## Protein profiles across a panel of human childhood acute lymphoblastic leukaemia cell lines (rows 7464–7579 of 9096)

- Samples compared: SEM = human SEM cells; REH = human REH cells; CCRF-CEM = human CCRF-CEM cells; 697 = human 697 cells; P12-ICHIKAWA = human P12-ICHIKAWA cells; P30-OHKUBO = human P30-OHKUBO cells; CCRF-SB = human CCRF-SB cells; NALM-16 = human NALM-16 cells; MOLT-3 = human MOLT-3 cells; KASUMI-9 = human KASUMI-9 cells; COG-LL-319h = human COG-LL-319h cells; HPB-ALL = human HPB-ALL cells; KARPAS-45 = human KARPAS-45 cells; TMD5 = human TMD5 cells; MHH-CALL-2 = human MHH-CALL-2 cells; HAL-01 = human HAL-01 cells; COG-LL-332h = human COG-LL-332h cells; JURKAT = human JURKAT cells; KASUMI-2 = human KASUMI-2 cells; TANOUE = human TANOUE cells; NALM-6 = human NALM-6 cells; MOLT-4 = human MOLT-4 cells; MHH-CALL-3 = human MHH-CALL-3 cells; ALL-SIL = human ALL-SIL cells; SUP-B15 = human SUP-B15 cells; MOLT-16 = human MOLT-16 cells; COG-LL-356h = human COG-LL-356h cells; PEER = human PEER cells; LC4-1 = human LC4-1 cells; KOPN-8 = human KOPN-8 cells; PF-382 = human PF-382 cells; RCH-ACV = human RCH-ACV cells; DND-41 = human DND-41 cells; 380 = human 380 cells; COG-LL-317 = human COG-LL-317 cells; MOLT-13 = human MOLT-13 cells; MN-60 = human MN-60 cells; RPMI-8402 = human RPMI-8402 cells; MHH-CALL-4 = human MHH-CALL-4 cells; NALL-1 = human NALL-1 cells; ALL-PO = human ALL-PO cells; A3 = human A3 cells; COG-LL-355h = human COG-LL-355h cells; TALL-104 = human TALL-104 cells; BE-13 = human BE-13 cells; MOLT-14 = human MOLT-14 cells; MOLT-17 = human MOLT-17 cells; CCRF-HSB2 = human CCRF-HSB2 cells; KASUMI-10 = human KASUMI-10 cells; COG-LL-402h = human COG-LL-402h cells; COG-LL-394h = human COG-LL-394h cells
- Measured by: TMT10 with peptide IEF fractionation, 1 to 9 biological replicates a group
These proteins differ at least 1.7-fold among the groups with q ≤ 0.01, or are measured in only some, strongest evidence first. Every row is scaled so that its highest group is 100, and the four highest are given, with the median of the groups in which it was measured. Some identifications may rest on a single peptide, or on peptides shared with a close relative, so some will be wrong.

Gene name,Protein id,Description,Levels
CCDC12,ENSP00000292314.2,coiled-coil domain containing 12,"COG-LL-394h (100), SEM (99), DND-41 (99), 380 (96), median of 51 (78)"
KPNA2,P52292,Importin subunit alpha-1,"MOLT-17 (100), A3 (95), 697 (93), JURKAT (88), median of 51 (56)"
IPO11,Q9UI26,Importin-11,"TANOUE (100), MOLT-14 (97), BE-13 (95), PEER (88), median of 51 (77)"
AGO3,Q9H9G7,Protein argonaute-3,"TALL-104 (100), COG-LL-402h (85), COG-LL-394h (82), COG-LL-355h (80), median of 51 (65)"
RNF31,Q96EP0,E3 ubiquitin-protein ligase RNF31,"TALL-104 (100), CCRF-SB (96), COG-LL-355h (95), COG-LL-394h (91), median of 51 (66)"
AL139300.1,ENSP00000439065.1,novel protein,"CCRF-SB (100), NALM-6 (89), COG-LL-356h (86), MOLT-16 (81), median of 51 (58)"
HGH1,Q9BTY7,Protein HGH1 homolog,"PEER (100), MOLT-3 (90), A3 (85), SUP-B15 (82), median of 51 (68)"
MTUS1,Q9ULD2,Microtubule-associated tumor suppressor 1,"MOLT-4 (100), MOLT-14 (73), 697 (71), MHH-CALL-3 (65), median of 36 (31)"
CCNB2,O95067,G2/mitotic-specific cyclin-B2,"MOLT-17 (100), TANOUE (95), HPB-ALL (93), COG-LL-332h (81), median of 51 (68)"
MCPH1,Q8NEM0,Microcephalin,"HPB-ALL (100), RCH-ACV (99), A3 (81), KARPAS-45 (80), median of 51 (66)"
ZBTB40,Q9NUA8,Zinc finger and BTB domain-containing protein 40,"ALL-PO (100), 697 (94), SEM (92), COG-LL-319h (92), median of 51 (77)"
PRADC1,Q9BSG0,Protease-associated domain-containing protein 1,"A3 (100), MOLT-16 (99), MOLT-17 (94), KASUMI-10 (94), median of 51 (58)"
DDX27,Q96GQ7,Probable ATP-dependent RNA helicase DDX27,"TANOUE (100), MN-60 (98), A3 (97), MOLT-4 (96), median of 51 (74)"
MRPS5,P82675,Small ribosomal subunit protein uS5m,"697 (100), TANOUE (88), KASUMI-10 (86), CCRF-SB (85), median of 51 (71)"
XIRP1,Q702N8,Xin actin-binding repeat-containing protein 1,"LC4-1 (100), COG-LL-355h (46), COG-LL-356h (45), TALL-104 (40), median of 28 (27)"
ATN1,P54259,Atrophin-1,"RPMI-8402 (100), NALM-16 (90), MHH-CALL-3 (90), ALL-SIL (89), median of 51 (68)"
ZNF444,Q8N0Y2,Zinc finger protein 444,"JURKAT (100), HPB-ALL (90), MOLT-16 (82), COG-LL-317 (78), median of 51 (53)"
GTF2H1,P32780,General transcription factor IIH subunit 1,"COG-LL-394h (100), KASUMI-10 (95), COG-LL-355h (91), ALL-PO (91), median of 51 (71)"
GEMIN8,Q9NWZ8,Gem-associated protein 8,"A3 (100), TANOUE (98), SEM (93), MN-60 (92), median of 51 (74)"
DMAP1,Q9NPF5,DNA methyltransferase 1-associated protein 1,"HPB-ALL (100), COG-LL-319h (88), 380 (85), MHH-CALL-3 (81), median of 51 (71)"
MAPK7,Q13164,Mitogen-activated protein kinase 7,"CCRF-HSB2 (100), 380 (97), TALL-104 (95), DND-41 (94), median of 51 (66)"
CARHSP1,Q9Y2V2,Calcium-regulated heat-stable protein 1,"ALL-SIL (100), COG-LL-402h (100), COG-LL-332h (97), RCH-ACV (96), median of 51 (81)"
UBR1,Q8IWV7,E3 ubiquitin-protein ligase UBR1,"TALL-104 (100), CCRF-SB (98), COG-LL-402h (97), MHH-CALL-2 (96), median of 51 (76)"
FOXP3,Q9BZS1,Forkhead box protein P3,"TALL-104 (100), A3 (18), NALL-1 (14), COG-LL-355h (14), median of 8 (13)"
APBA2,Q99767,Amyloid-beta A4 precursor protein-binding family A member 2,"MOLT-16 (100), TALL-104 (81), PF-382 (64), MOLT-3 (60), median of 48 (34)"
SIX5,Q8N196,Homeobox protein SIX5,"SUP-B15 (100), HAL-01 (93), CCRF-HSB2 (93), 697 (75), median of 50 (45)"
DBR1,Q9UK59,Lariat debranching enzyme,"PF-382 (100), PEER (96), RPMI-8402 (91), COG-LL-402h (90), median of 51 (75)"
WWP2,O00308,NEDD4-like E3 ubiquitin-protein ligase WWP2,"CCRF-HSB2 (100), KASUMI-10 (94), COG-LL-317 (92), MHH-CALL-3 (92), median of 51 (70)"
ZKSCAN2,Q63HK3,Zinc finger protein with KRAB and SCAN domains 2,"HPB-ALL (100), MOLT-14 (86), BE-13 (60), 697 (60), median of 47 (46)"
GGPS1,O95749,Geranylgeranyl pyrophosphate synthase,"COG-LL-394h (100), KASUMI-2 (98), COG-LL-402h (98), MN-60 (94), median of 51 (69)"
AC098582.1,ENSP00000421021.2,HECT and RLD domain containing E3 ubiquitin protein ligase 3,"P30-OHKUBO (100), TALL-104 (98), NALM-6 (94), MOLT-17 (91), median of 51 (65)"
CAMLG,P49069,Guided entry of tail-anchored proteins factor CAMLG,"RPMI-8402 (100), MN-60 (89), HPB-ALL (89), MOLT-3 (87), median of 51 (73)"
ZNF106,Q9H2Y7,Zinc finger protein 106,"HAL-01 (100), NALL-1 (98), MN-60 (83), KOPN-8 (78), median of 51 (60)"
YIPF6,Q96EC8,Protein YIPF6,"TALL-104 (100), KASUMI-10 (88), NALM-16 (84), COG-LL-332h (81), median of 51 (65)"
AMD1,ENSP00000357877.5,adenosylmethionine decarboxylase 1,"A3 (100), JURKAT (78), MOLT-13 (57), PF-382 (53), median of 51 (34)"
METTL22,Q9BUU2,Methyltransferase-like protein 22,"A3 (100), KASUMI-9 (95), RCH-ACV (81), NALM-6 (79), median of 50 (47)"
AAGAB,Q6PD74,Alpha- and gamma-adaptin-binding protein p34,"PEER (100), MOLT-16 (94), BE-13 (91), MOLT-17 (84), median of 51 (65)"
ZMYM5,Q9UJ78,Zinc finger MYM-type protein 5,"COG-LL-317 (100), MOLT-13 (83), TANOUE (77), CCRF-HSB2 (77), median of 50 (57)"
SLC39A9,Q9NUM3,Zinc transporter ZIP9,"NALM-16 (100), TANOUE (78), COG-LL-356h (73), KARPAS-45 (70), median of 46 (46)"
SART3,ENSP00000228284.4,"spliceosome associated factor 3, U4/U6 recycling protein","ALL-PO (100), TMD5 (99), COG-LL-355h (93), REH (91), median of 51 (79)"
RAD54L,Q92698,DNA repair and recombination protein RAD54-like,"KARPAS-45 (100), HPB-ALL (92), RPMI-8402 (92), HAL-01 (85), median of 51 (63)"
LMBRD1,Q9NUN5,Lysosomal cobalamin transport escort protein LMBD1,"P30-OHKUBO (100), COG-LL-317 (97), COG-LL-355h (85), 380 (78), median of 51 (50)"
SMIM12,Q96EX1,Small integral membrane protein 12,"A3 (100), BE-13 (83), TALL-104 (79), JURKAT (77), median of 51 (60)"
ABT1,Q9ULW3,Activator of basal transcription 1,"P12-ICHIKAWA (100), NALL-1 (97), DND-41 (91), NALM-6 (88), median of 51 (69)"
HECTD1,Q9ULT8,E3 ubiquitin-protein ligase HECTD1,"PEER (100), RCH-ACV (85), JURKAT (80), TANOUE (79), median of 51 (62)"
DNAJC14,ENSP00000316240.3,DnaJ heat shock protein family (Hsp40) member C14,"NALL-1 (100), JURKAT (95), A3 (86), COG-LL-355h (84), median of 51 (66)"
PNPLA8,Q9NP80,Calcium-independent phospholipase A2-gamma,"TALL-104 (100), TMD5 (97), COG-LL-355h (85), KASUMI-2 (83), median of 51 (57)"
ZGRF1,Q86YA3,5'-3' DNA helicase ZGRF1,"MOLT-4 (100), RPMI-8402 (93), MOLT-3 (92), PEER (86), median of 51 (60)"
DCLRE1A,Q6PJP8,DNA cross-link repair 1A protein,"A3 (100), PEER (97), JURKAT (93), TANOUE (91), median of 51 (66)"
MRPS14,O60783,Small ribosomal subunit protein uS14m,"697 (100), KASUMI-10 (98), CCRF-SB (97), MOLT-3 (95), median of 51 (78)"
DPYSL4,O14531,Dihydropyrimidinase-related protein 4,"KASUMI-2 (100), RCH-ACV (72), MHH-CALL-4 (52), COG-LL-355h (50), median of 51 (24)"
NAGPA,Q9UK23,N-acetylglucosamine-1-phosphodiester alpha-N-acetylglucosaminidase,"TALL-104 (100), KASUMI-10 (96), NALM-16 (82), P30-OHKUBO (70), median of 51 (56)"
EMC3,Q9P0I2,ER membrane protein complex subunit 3,"A3 (100), KASUMI-10 (95), JURKAT (89), CCRF-SB (83), median of 51 (70)"
BTBD2,Q9BX70,BTB/POZ domain-containing protein 2,"MOLT-13 (100), 697 (91), A3 (90), COG-LL-317 (89), median of 51 (68)"
ZC3H14,ENSP00000450474.1,zinc finger CCCH-type containing 14,"TANOUE (100), NALM-16 (89), MOLT-4 (83), CCRF-HSB2 (81), median of 51 (59)"
RPS9,P46781,Small ribosomal subunit protein uS4,"MN-60 (100), 697 (92), CCRF-SB (85), MOLT-16 (83), median of 51 (67)"
PDP2,Q9P2J9,"[Pyruvate dehydrogenase [acetyl-transferring]]-phosphatase 2, mitochondrial","697 (100), KARPAS-45 (98), JURKAT (96), NALM-6 (93), median of 51 (67)"
ARHGDIB,P52566,Rho GDP-dissociation inhibitor 2,"COG-LL-355h (100), COG-LL-317 (90), 380 (89), MOLT-3 (89), median of 51 (72)"
PIP5K1B,O14986,Phosphatidylinositol 4-phosphate 5-kinase type-1 beta,"LC4-1 (100), KASUMI-9 (92), P30-OHKUBO (61), 380 (45), median of 41 (27)"
GFPT2,O94808,Glutamine--fructose-6-phosphate aminotransferase [isomerizing] 2,"KARPAS-45 (100), A3 (84), TALL-104 (73), REH (44), median of 34 (29)"
LCLAT1,Q6UWP7,Lysocardiolipin acyltransferase 1,"MOLT-13 (100), KASUMI-9 (97), BE-13 (93), REH (93), median of 51 (77)"
ZNF10,ENSP00000384893.2,zinc finger protein 10,"RPMI-8402 (100), PF-382 (99), P12-ICHIKAWA (98), COG-LL-332h (95), median of 50 (75)"
CCAR2,ENSP00000429773.1,cell cycle and apoptosis regulator 2,"COG-LL-355h (100), P12-ICHIKAWA (98), RPMI-8402 (97), RCH-ACV (97), median of 49 (80)"
SLC35B2,Q8TB61,Adenosine 3'-phospho 5'-phosphosulfate transporter 1,"TALL-104 (100), PEER (90), CCRF-CEM (90), COG-LL-394h (89), median of 51 (62)"
LIN54,Q6MZP7,Protein lin-54 homolog,"COG-LL-319h (100), NALL-1 (92), MHH-CALL-3 (91), ALL-SIL (90), median of 51 (77)"
NSMCE4A,Q9NXX6,Non-structural maintenance of chromosomes element 4 homolog A,"COG-LL-355h (100), 380 (100), MHH-CALL-4 (99), COG-LL-394h (99), median of 51 (83)"
PLCH1,Q4KWH8,"1-phosphatidylinositol 4,5-bisphosphate phosphodiesterase eta-1","CCRF-CEM (100), MOLT-13 (63), DND-41 (58), MHH-CALL-2 (51), median of 51 (27)"
NEURL1B,A8MQ27,E3 ubiquitin-protein ligase NEURL1B,"LC4-1 (100), SUP-B15 (96), COG-LL-355h (85), NALL-1 (82), median of 34 (36)"
UQCRQ,O14949,Cytochrome b-c1 complex subunit 8,"MN-60 (100), 697 (99), CCRF-HSB2 (89), KASUMI-10 (89), median of 51 (71)"
BCAP31,ENSP00000494936.1,B cell receptor associated protein 31,"NALL-1 (100), P12-ICHIKAWA (84), COG-LL-394h (76), ALL-PO (72), median of 37 (42)"
YDJC,A8MPS7,Carbohydrate deacetylase,"ALL-PO (100), P12-ICHIKAWA (72), MOLT-14 (69), COG-LL-394h (66), median of 51 (49)"
CHMP2A,O43633,Charged multivesicular body protein 2a,"TALL-104 (100), KOPN-8 (94), COG-LL-402h (82), COG-LL-355h (82), median of 51 (72)"
CEP290,O15078,Centrosomal protein of 290 kDa,"JURKAT (100), A3 (99), BE-13 (98), CCRF-CEM (94), median of 51 (71)"
C16orf87,Q6PH81,UPF0547 protein C16orf87,"P30-OHKUBO (100), LC4-1 (93), NALL-1 (89), MN-60 (81), median of 51 (61)"
FOXK2,Q01167,Forkhead box protein K2,"MOLT-13 (100), MOLT-14 (96), MOLT-4 (94), KARPAS-45 (89), median of 51 (70)"
ZNF600,ENSP00000497540.1,zinc finger protein 600,"KASUMI-10 (100), RCH-ACV (79), COG-LL-394h (76), BE-13 (72), median of 51 (52)"
PATZ1,Q9HBE1,"POZ-, AT hook-, and zinc finger-containing protein 1","COG-LL-402h (100), MOLT-13 (74), NALM-16 (74), ALL-SIL (73), median of 47 (59)"
PAAF1,Q9BRP4,Proteasomal ATPase-associated factor 1,"P12-ICHIKAWA (100), MOLT-13 (95), RPMI-8402 (92), KASUMI-10 (91), median of 51 (71)"
EZH1,Q92800,Histone-lysine N-methyltransferase EZH1,"ALL-PO (100), COG-LL-355h (94), TALL-104 (92), COG-LL-394h (81), median of 51 (61)"
WASL,O00401,Actin nucleation-promoting factor WASL,"BE-13 (100), HPB-ALL (94), TANOUE (92), COG-LL-394h (89), median of 51 (65)"
NOC4L,Q9BVI4,Nucleolar complex protein 4 homolog,"ALL-PO (100), A3 (95), TANOUE (89), JURKAT (82), median of 51 (65)"
FBXO21,ENSP00000414468.3,F-box protein 21,"JURKAT (100), KOPN-8 (94), REH (81), RCH-ACV (81), median of 51 (64)"
NRG3,P56975,"Pro-neuregulin-3, membrane-bound isoform","KASUMI-2 (100), COG-LL-402h (99), CCRF-CEM (26), ALL-SIL (24), median of 9 (19)"
SSR3,Q9UNL2,Translocon-associated protein subunit gamma,"TANOUE (100), PEER (79), MN-60 (78), CCRF-CEM (75), median of 51 (64)"
RTN1,Q16799,Reticulon-1,"MOLT-14 (100), JURKAT (76), A3 (49), MOLT-4 (40), median of 51 (23)"
SLC35E2B,P0CK96,Solute carrier family 35 member E2B,"TALL-104 (100), MHH-CALL-4 (94), MOLT-13 (93), COG-LL-317 (91), median of 51 (63)"
OAF,Q86UD1,Out at first protein homolog,"BE-13 (100), JURKAT (86), A3 (86), MOLT-13 (85), median of 50 (46)"
CSE1L,P55060,Exportin-2,"TANOUE (100), RPMI-8402 (100), MOLT-4 (100), P12-ICHIKAWA (99), median of 51 (78)"
LAMTOR1,Q6IAA8,Ragulator complex protein LAMTOR1,"TALL-104 (100), COG-LL-355h (97), COG-LL-394h (95), CCRF-SB (84), median of 51 (64)"
ZNF823,P16415,Zinc finger protein 823,"NALM-16 (100), KARPAS-45 (91), ALL-SIL (89), PEER (88), median of 51 (56)"
WDR20,Q8TBZ3,WD repeat-containing protein 20,"NALM-16 (100), BE-13 (96), TALL-104 (82), PEER (81), median of 51 (67)"
PDE7B,Q9NP56,"3',5'-cyclic-AMP phosphodiesterase 7B","TMD5 (100), MOLT-13 (31), COG-LL-332h (26), 380 (24), median of 13 (22)"
TOMM20,Q15388,Mitochondrial import receptor subunit TOM20 homolog,"MN-60 (100), 697 (89), TANOUE (86), P12-ICHIKAWA (81), median of 51 (69)"
TAX1BP3,O14907,Tax1-binding protein 3,"KASUMI-10 (100), KARPAS-45 (99), MOLT-13 (91), A3 (87), median of 51 (68)"
FAM53C,Q9NYF3,Protein FAM53C,"HPB-ALL (100), COG-LL-356h (70), NALL-1 (65), KASUMI-9 (64), median of 51 (54)"
ODR4,Q5SWX8,Protein odr-4 homolog,"COG-LL-402h (100), CCRF-SB (98), TANOUE (97), KASUMI-2 (95), median of 51 (75)"
SCAF1,Q9H7N4,"Splicing factor, arginine/serine-rich 19","COG-LL-355h (100), KARPAS-45 (95), COG-LL-394h (94), MHH-CALL-4 (92), median of 51 (80)"
BNIP1,Q12981,Vesicle transport protein SEC20,"JURKAT (100), TANOUE (94), DND-41 (92), A3 (91), median of 51 (73)"
GMNN,ENSP00000367293.2,geminin DNA replication inhibitor,"KARPAS-45 (100), RPMI-8402 (86), HPB-ALL (82), TANOUE (82), median of 51 (59)"
LSM14A,ENSP00000460896.1,LSM14A mRNA processing body assembly factor,"P12-ICHIKAWA (100), REH (64), TANOUE (62), COG-LL-317 (60), median of 50 (43)"
USP1,O94782,Ubiquitin carboxyl-terminal hydrolase 1,"HPB-ALL (100), JURKAT (80), A3 (68), PF-382 (66), median of 51 (51)"
KIAA1586,ENSP00000445507.1,,"ALL-PO (100), MOLT-4 (98), MOLT-3 (87), P30-OHKUBO (84), median of 51 (66)"
SMURF2,Q9HAU4,E3 ubiquitin-protein ligase SMURF2,"MOLT-14 (100), MOLT-16 (99), MOLT-3 (72), ALL-SIL (70), median of 51 (44)"
SLC25A32,Q9H2D1,Solute carrier family 25 member 32,"SEM (100), 697 (99), TANOUE (93), ALL-PO (93), median of 51 (67)"
DLG1,ENSP00000499229.1,discs large MAGUK scaffold protein 1,"NALM-16 (100), P12-ICHIKAWA (78), DND-41 (74), SUP-B15 (73), median of 51 (50)"
WTAP,Q15007,Pre-mRNA-splicing regulator WTAP,"ALL-SIL (100), HPB-ALL (99), DND-41 (94), COG-LL-319h (91), median of 51 (78)"
QRICH1,Q2TAL8,Transcriptional regulator QRICH1,"RPMI-8402 (100), DND-41 (85), KARPAS-45 (83), P12-ICHIKAWA (80), median of 51 (71)"
KDM4D,Q6B0I6,Lysine-specific demethylase 4D,"MOLT-14 (100), NALM-16 (89), COG-LL-402h (79), REH (79), median of 51 (55)"
TRAPPC3,O43617,Trafficking protein particle complex subunit 3,"TALL-104 (100), KARPAS-45 (98), JURKAT (87), MOLT-13 (86), median of 51 (71)"
KLHDC10,Q6PID8,Kelch domain-containing protein 10,"TANOUE (100), SEM (85), MN-60 (77), RPMI-8402 (74), median of 51 (37)"
FKTN,O75072,Ribitol-5-phosphate transferase FKTN,"SEM (100), CCRF-CEM (96), MOLT-16 (93), KASUMI-10 (92), median of 51 (68)"
CCDC86,Q9H6F5,Coiled-coil domain-containing protein 86,"JURKAT (100), A3 (85), HPB-ALL (81), ALL-SIL (80), median of 51 (57)"
ALKBH8,Q96BT7,tRNA (carboxymethyluridine(34)-5-O)-methyltransferase ALKBH8,"MOLT-4 (100), BE-13 (99), PEER (99), MN-60 (97), median of 51 (81)"
NEU1,Q99519,Sialidase-1,"NALM-16 (100), TALL-104 (100), MOLT-16 (76), TMD5 (75), median of 51 (57)"
NUMB,P49757,Protein numb homolog,"CCRF-SB (100), HPB-ALL (96), BE-13 (85), PF-382 (83), median of 44 (61)"
MRPL51,Q4U2R6,Large ribosomal subunit protein mL51,"MN-60 (100), MOLT-14 (88), 697 (86), ALL-PO (85), median of 51 (64)"